## Proteome of wild-type and Sirt4 knockout mouse bone marrow-derived macrophages over an LPS time course [1-183 of 366]

Bone marrow-derived macrophages from wild-type and Sirt4 knockout mice were left untreated or stimulated with bacterial lipopolysaccharide (LPS) for 6, 24 or 48 hours. SIRT4 is a mitochondrial sirtuin, and the study proposes that it removes itaconyl groups from lysines. Itaconate is made in activated macrophages by aconitate decarboxylase 1 (Acod1, also called IRG1). LPS acts through TLR4 to switch on inflammatory and interferon-driven gene programmes.

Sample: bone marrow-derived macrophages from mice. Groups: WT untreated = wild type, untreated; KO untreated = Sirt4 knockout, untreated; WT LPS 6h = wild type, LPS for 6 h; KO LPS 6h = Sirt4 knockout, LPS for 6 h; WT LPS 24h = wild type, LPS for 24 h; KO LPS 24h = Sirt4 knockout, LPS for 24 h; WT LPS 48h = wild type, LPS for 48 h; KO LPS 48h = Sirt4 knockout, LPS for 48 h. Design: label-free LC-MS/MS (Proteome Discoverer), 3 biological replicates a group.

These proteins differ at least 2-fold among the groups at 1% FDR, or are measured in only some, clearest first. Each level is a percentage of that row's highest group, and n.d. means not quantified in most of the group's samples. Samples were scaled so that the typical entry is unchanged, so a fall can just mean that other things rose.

gene name,description,WT untreated,KO untreated,WT LPS 6h,KO LPS 6h,WT LPS 24h,KO LPS 24h,WT LPS 48h,KO LPS 48h
Hectd1,E3 ubiquitin-protein ligase HECTD1,58,74,70,<1,73,68,78,100
Saa3,Serum amyloid A-3 protein,<1,<1,9,6,41,30,100,90
Acod1,Aconitate decarboxylase 1,<1,<1,48,46,94,86,100,74
Gbp2,Guanylate-binding protein 2,1,2,40,35,100,91,77,75
Il1rn,Interleukin-1,1,5,37,36,86,84,70,100
Dhodh,"Dihydroorotate dehydrogenase (quinone), mitochondrial",2,2,3,2,100,2,2,2
Iigp1,Interferon-inducible GTPase 1,n.d.,3,50,43,97,100,98,78
Isg20,Interferon-stimulated gene 20 kDa protein,2,2,36,22,100,83,41,37
Hmox1,Heme oxygenase 1,10,8,8,9,80,59,100,77
Serpine1,Plasminogen activator inhibitor 1,n.d.,n.d.,100,81,2,2,n.d.,1
Cmpk2,"UMP-CMP kinase 2, mitochondrial",12,9,55,47,100,98,91,94
Gm5150,Predicted gene 5150,8,5,6,2,67,100,77,82
Il1b,Interleukin-1 beta,<1,n.d.,49,100,24,14,17,14
Irak3,Interleukin-1 receptor-associated kinase 3,11,6,6,5,42,35,92,100
Arg2,"Arginase-2, mitochondrial",1,2,15,11,100,29,70,87
Gbp6,Guanylate-binding protein 6,10,9,13,17,69,53,100,96
Mcm2,DNA replication licensing factor MCM2,62,62,100,54,48,34,11,4
Sod2,"Superoxide dismutase [Mn], mitochondrial",12,13,18,22,53,56,100,83
Isg15,Ubiquitin-like protein ISG15,19,17,45,35,100,95,97,81
Cd38,ADP-ribosyl cyclase/cyclic ADP-ribose hydrolase 1,6,7,14,15,45,32,90,100
Ptges,Prostaglandin E synthase,n.d.,n.d.,4,n.d.,90,87,100,98
Ifit3b,Interferon-induced protein with tetratricopeptide repeats 3B,11,12,38,46,82,100,55,57
Pcp4l1,Purkinje cell protein 4-like protein 1,60,100,63,75,45,50,8,10
Bsg,Basigin,10,12,12,7,41,35,97,100
Ifi47,GTP-binding protein,4,6,94,100,43,64,52,54
Pi4k2a,Phosphatidylinositol 4-kinase type 2-alpha,11,15,12,100,11,10,93,82
Icam1,Intercellular adhesion molecule 1,15,14,95,96,100,97,97,83
Sdc4,Syndecan-4,n.d.,3,100,60,n.d.,11,11,11
Cd302,CD302 antigen,5,23,15,23,57,44,80,100
Nadk,NAD kinase,18,16,13,19,71,62,100,77
Tsc22d4,TSC22 domain family protein 4,29,4,65,59,100,99,93,93
Fpr2,Formyl peptide receptor 2,4,3,10,7,46,34,100,87
Tbc1d5,TBC1 domain family member 5,13,3,39,43,90,100,62,58
Mgat2,"Alpha-1,6-mannosyl-glycoprotein 2-beta-N-acetylglucosaminyltransferase",16,87,14,94,7,68,4,100
Mx1,MX dynamin-like GTPase 1,11,9,79,100,54,15,12,8
Ass1,Argininosuccinate synthase,7,8,9,8,52,39,100,80
Glg1,Golgi apparatus protein 1,20,15,45,29,97,90,100,77
Serpinb2,"Plasminogen activator inhibitor 2, macrophage",5,n.d.,n.d.,4,8,23,59,100
Ireb2,Iron-responsive element-binding protein 2,8,93,10,79,8,7,74,100
Xaf1,XIAP-associated factor 1,68,8,95,64,95,81,100,78
Prdx5,"Peroxiredoxin-5, mitochondrial",23,24,23,24,59,51,100,85
Junb,Transcription factor JunB,12,21,92,100,46,37,25,15
Trex1,Three-prime repair exonuclease 1,11,12,73,48,100,90,94,85
Api5,Apoptosis inhibitor 5,25,25,55,40,98,100,96,80
Ca13,Carbonic anhydrase 13,29,20,69,56,100,95,98,94
Rsad2,S-adenosylmethionine-dependent nucleotide dehydratase RSAD2,16,19,100,98,43,36,17,23
Gch1,GTP cyclohydrolase 1,10,3,33,20,94,100,64,77
Bst2,Bone marrow stromal antigen 2,15,26,27,31,100,81,80,53
Ifit3,Interferon-induced protein with tetratricopeptide repeats 3,15,15,44,50,82,100,55,59
Gbp5,Guanylate-binding protein 5,18,15,88,93,94,100,39,34
Phf11,PHD finger protein 11,21,18,34,32,94,90,100,71
Ubash3b,Ubiquitin-associated and SH3 domain-containing protein B,15,18,50,52,77,100,64,62
Rubcn,Run domain Beclin-1-interacting and cysteine-rich domain-containing protein,4,21,76,71,94,89,87,100
Tgtp2,T-cell-specific guanine nucleotide triphosphate-binding protein 2,15,13,41,38,100,87,63,49
Arg1,Arginase-1,9,8,13,10,24,43,35,100
Lipa,Lysosomal acid lipase/cholesteryl ester hydrolase,67,78,100,96,38,42,19,22
Stat1,Signal transducer and activator of transcription,32,24,37,34,81,80,100,78
Gstt1,Glutathione S-transferase theta-1,n.d.,12,8,6,30,47,76,100
Tnip3,TNFAIP3 interacting protein 3,10,n.d.,100,95,25,26,19,21
Tma16,Translation machinery-associated protein 16,8,10,23,18,52,44,100,95
Ap3m2,AP-3 complex subunit mu-2,1,5,9,17,100,85,66,10
Dnmt3a,DNA (cytosine-5)-methyltransferase 3A,75,69,100,58,56,59,7,7
Ptpra,Receptor-type tyrosine-protein phosphatase alpha,94,96,97,100,49,34,41,13
Mtnd5,NADH-ubiquinone oxidoreductase chain 5,83,78,80,100,84,87,6,n.d.
Mcm4,DNA replication licensing factor MCM4,75,47,100,39,36,30,10,8
Adgre1,Adhesion G protein-coupled receptor E1,12,10,7,16,41,37,100,77
Nmi,N-myc-interactor,26,44,61,34,100,86,90,92
Polr2b,DNA-directed RNA polymerase II subunit RPB2,48,45,100,31,20,14,11,20
Calhm6,Calcium homeostasis modulator protein 6,n.d.,14,100,69,98,78,66,81
Ifit2,Ifit2 protein,19,24,55,60,87,100,98,83
Slfn5,Schlafen family member 5,16,30,93,100,76,56,73,61
Phactr4,Phosphatase and actin regulator 4,23,15,26,12,100,81,83,88
Rnaseh2a,Ribonuclease H2 subunit A,21,21,29,28,64,52,100,88
Slc28a2,Sodium/nucleoside cotransporter 2,n.d.,n.d.,27,23,95,100,79,76
Abi3,ABI gene family member 3,28,27,6,17,27,32,100,74
Slc7a8,Large neutral amino acids transporter small subunit 2,28,35,28,23,100,93,70,76
Ikbke,Inhibitor of kappaB kinase epsilon,11,7,34,25,69,56,100,76
Pla2g7,Platelet-activating factor acetylhydrolase,14,13,7,17,35,34,100,80
Cfp,Properdin,20,27,25,21,62,45,95,100
Irf3,Interferon regulatory factor 3,5,31,45,n.d.,89,100,91,n.d.
Fpr1,fMet-Leu-Phe receptor,3,8,15,13,34,27,100,82
Mcm7,DNA replication licensing factor MCM7,95,72,100,67,41,23,n.d.,16
Marcksl1,MARCKS-related protein,25,19,70,69,98,100,94,84
Lcp2,Lymphocyte cytosolic protein 2,22,23,63,55,77,73,100,88
Syne1,"Spectrin repeat containing, nuclear envelope 1",21,26,58,61,100,97,99,91
Fcrl2,Fc receptor like 2,91,90,100,96,n.d.,n.d.,11,n.d.
Fcgr2b,"Fc receptor, IgG, low affinity IIb",23,28,40,40,86,79,100,73
Pfkfb3,"6-phosphofructo-2-kinase/fructose-2, 6-biphosphatase 3 splice variant 2",4,n.d.,45,30,77,100,75,73
Slamf7,SLAM family member 7,23,30,99,89,100,98,67,69
Rab3gap2,Rab3 GTPase-activating protein non-catalytic subunit,64,61,65,10,100,90,81,4
Tap2,Antigen peptide transporter 2,36,30,42,32,83,77,100,92
Acp5,Tartrate-resistant acid phosphatase type 5,8,14,38,18,60,53,72,100
Oasl1,2'-5'-oligoadenylate synthase-like protein 1,28,31,66,63,100,88,65,62
Ddx6,Probable ATP-dependent RNA helicase DDX6,26,28,75,51,100,90,91,85
Cd300a,CMRF35-like molecule 8,100,48,46,43,21,19,9,8
Ifi44,Interferon-induced protein 44,13,16,34,37,100,89,50,41
Ptpn23,Tyrosine-protein phosphatase non-receptor type 23,100,31,52,34,38,18,25,13
Mcm3,DNA replication licensing factor MCM3,78,76,100,60,50,41,27,23
Gbp3,Guanylate-binding protein 3,27,22,56,55,85,100,72,68
Nmes1,Normal mucosa of esophagus-specific gene 1 protein,n.d.,n.d.,54,34,79,100,54,66
Zbp1,Z-DNA binding protein 1,28,9,47,48,100,73,91,82
Slc2a1,"Solute carrier family 2, facilitated glucose transporter member 1",23,21,31,26,48,41,74,100
Gys1,"Glycogen [starch] synthase, muscle",20,20,23,18,32,29,100,99
Cpt2,"Carnitine O-palmitoyltransferase 2, mitochondrial",30,18,17,25,97,40,100,81
Ptgs2,Prostaglandin G/H synthase 2,19,18,88,100,43,53,35,36
Glrx,Glutaredoxin-1,33,39,40,34,78,91,100,98
Hook2,Protein Hook homolog 2,22,19,42,58,69,80,84,100
Vasp,Vasodilator-stimulated phosphoprotein,37,37,32,39,66,56,100,87
Ftl1,Ferritin,79,100,71,62,30,36,26,37
Syk,Tyrosine-protein kinase SYK,n.d.,n.d.,12,17,72,42,86,100
Tor3a,Torsin-3A,30,18,25,49,100,86,79,71
Uprt,Uracil phosphoribosyltransferase homolog,7,96,78,93,70,100,76,88
B2m,Beta-2-microglobulin,33,32,42,47,100,85,98,83
Derl1,Derlin-1,53,29,74,26,100,54,77,83
Pstpip2,Proline-serine-threonine phosphatase-interacting protein 2,27,20,32,46,73,59,100,72
Ifit1,Antiviral innate immune response effector IFIT1,29,29,83,69,100,90,95,78
Slc2a6,"Solute carrier family 2, facilitated glucose transporter member 6",33,23,77,37,100,82,82,87
Q8WUR0,Protein C19orf12 homolog,23,9,21,17,100,54,59,68
Mrc1,Macrophage mannose receptor 1,92,96,95,100,61,71,35,37
Sun2,SUN domain-containing protein 2,100,70,79,61,70,41,16,19
Mtfr1l,Mitochondrial fission regulator 1-like,12,7,15,86,100,73,32,32
Pik3r4,Phosphoinositide 3-kinase regulatory subunit 4,15,11,100,85,97,93,75,67
Stat5b,Signal transducer and activator of transcription 5B,n.d.,n.d.,17,n.d.,99,80,100,n.d.
Mical1,[F-actin]-monooxygenase MICAL1,100,52,99,58,75,25,26,16
Igtp,Immunity-related GTPase family M protein 3,17,13,31,30,79,100,75,49
Nos2,"Nitric oxide synthase, inducible",9,10,100,90,33,24,22,14
Lrrc25,Leucine-rich repeat-containing protein 25,41,38,43,51,94,81,100,87
Slc7a2,Cationic amino acid transporter 2,n.d.,n.d.,80,73,100,80,13,20
Zfp36,mRNA decay activator protein ZFP36,n.d.,18,100,89,30,28,31,21
Fndc3a,Fibronectin type-III domain-containing protein 3A,21,33,45,37,90,100,70,83
Rpl22l1,Ribosomal protein eL22-like 1,76,62,100,85,60,47,49,28
Slfn9,Schlafen family member 9,38,7,98,72,100,98,28,55
Myl6b,Myosin light chain 6B,38,8,67,76,95,89,85,100
Acp2,Lysosomal acid phosphatase,44,51,32,40,67,65,95,100
H2-K1,"H-2 class I histocompatibility antigen, K-B alpha chain",40,35,42,42,87,90,100,79
Sympk,Symplekin,n.d.,93,69,97,91,83,100,17
Gpr84,G protein-coupled receptor 84,16,78,8,46,78,95,100,93
Sphk2,Sphingosine kinase 2,37,44,20,38,94,87,100,82
Ly6a,Lymphocyte antigen 6A-2/6E-1,n.d.,n.d.,n.d.,9,100,36,58,9
Peli1,E3 ubiquitin-protein ligase pellino homolog 1,n.d.,n.d.,100,89,23,16,9,n.d.
H2-Aa,"H-2 class II histocompatibility antigen, A-B alpha chain",53,100,20,92,38,58,12,13
Crat,Carnitine O-acetyltransferase,92,96,12,100,59,57,53,56
Snx17,Sorting nexin-17,100,77,71,54,54,43,42,31
Mt2,Metallothionein-2,15,13,100,86,61,72,33,35
Fcgr4,Low affinity immunoglobulin gamma Fc region receptor III-A,31,23,65,34,100,90,71,69
Acot7,Cytosolic acyl coenzyme A thioester hydrolase,57,47,84,19,100,63,81,57
Gm12250,Interferon-gamma-inducible GTPase 10,18,18,62,55,100,65,79,73
Pnpt1,"Polyribonucleotide nucleotidyltransferase 1, mitochondrial",15,89,29,84,33,91,38,100
Slfn1,Schlafen family member 1,36,51,61,75,84,90,100,87
Dnajc13,DnaJ heat shock protein family (Hsp40) member C13,16,21,23,62,73,76,74,100
Pid1,"PTB-containing, cubilin and LRP1-interacting protein",96,84,34,30,65,89,98,100
Acot13,Acyl-coenzyme A thioesterase 13,100,90,99,84,61,53,43,37
Zzef1,"Zinc finger, ZZ-type with EF hand domain 1",54,51,50,n.d.,100,13,76,57
Folr2,Folate receptor beta,42,100,33,63,28,46,22,41
Timm9,Mitochondrial import inner membrane translocase subunit Tim9,78,81,100,68,100,29,78,67
Set,Protein SET,85,96,20,100,88,86,65,64
Pml,Protein PML,25,27,39,32,100,91,92,86
Gm7324,Predicted gene 7324,60,52,72,20,93,100,67,56
Keap1,Kelch-like ECH-associated protein 1,11,n.d.,52,39,100,95,60,68
Stmn1,Stathmin,92,67,100,65,66,46,33,32
Ppox,Protoporphyrinogen oxidase,36,17,56,44,100,69,60,60
Arid1a,AT rich interactive domain 1A (SWI-like),73,52,100,53,40,45,24,14
Exosc6,Exosome complex component MTR3,29,64,48,71,100,69,63,16
Lilrb4a,Leukocyte immunoglobulin-like receptor subfamily B member 4A,12,16,68,18,87,72,100,56
H2-D1,"Histocompatibility 2, D region locus 1",54,50,62,50,100,94,94,93
Pabpn1,Polyadenylate-binding protein 2,33,37,100,31,30,32,29,29
Traf1,TNF receptor-associated factor 1,n.d.,14,35,100,90,82,35,46
Atrx,Transcriptional regulator ATRX,12,62,76,67,100,65,78,84
Nfkbib,NF-kappa-B inhibitor beta,27,22,55,52,78,66,100,85
Clec10a,"C-type lectin domain family 10, member A",47,69,38,100,31,17,29,44
Tapbp,Tapasin,43,42,53,48,92,100,96,92
Hck,Tyrosine-protein kinase HCK,17,19,69,31,100,63,86,80
Clic4,Chloride intracellular channel protein 4,52,43,83,53,73,100,40,29
Epsti1,Epithelial stromal interaction 1 (breast),n.d.,n.d.,83,41,100,44,13,24
Mmp14,Matrix metalloproteinase-14,n.d.,n.d.,30,n.d.,79,89,93,100
Ptpn1,Tyrosine-protein phosphatase non-receptor type 1,34,46,63,62,79,80,100,100
Acadvl,"Very long-chain specific acyl-CoA dehydrogenase, mitochondrial",100,81,71,61,40,36,33,39
Galns,N-acetylgalactosamine-6-sulfatase,66,50,38,100,32,21,72,40
Dnase1l1,Deoxyribonuclease-1-like 1,100,84,68,32,60,21,50,48
Prpf4,U4/U6 small nuclear ribonucleoprotein Prp4,100,47,71,91,96,77,70,17
Themis,Protein THEMIS,87,100,47,87,n.d.,17,n.d.,n.d.
Ndufa4,Cytochrome c oxidase subunit NDUFA4,90,98,83,100,36,40,36,44
Themis2,Protein THEMIS2,40,21,60,74,91,99,100,85

The most variable proteins are mostly LPS-response genes. Acod1, Saa3, Il1rn, guanylate-binding proteins, Iigp1 and Isg15 are low at baseline and peak at 24–48 hours, while Il1b, Ptgs2 (COX-2) and Serpine1 peak at 6 hours and then fall. The replication licensing factor Mcm2 falls to low levels by 48 hours, in line with activated macrophages ceasing to divide; isolated spikes in a single group, such as Dhodh, should be read cautiously.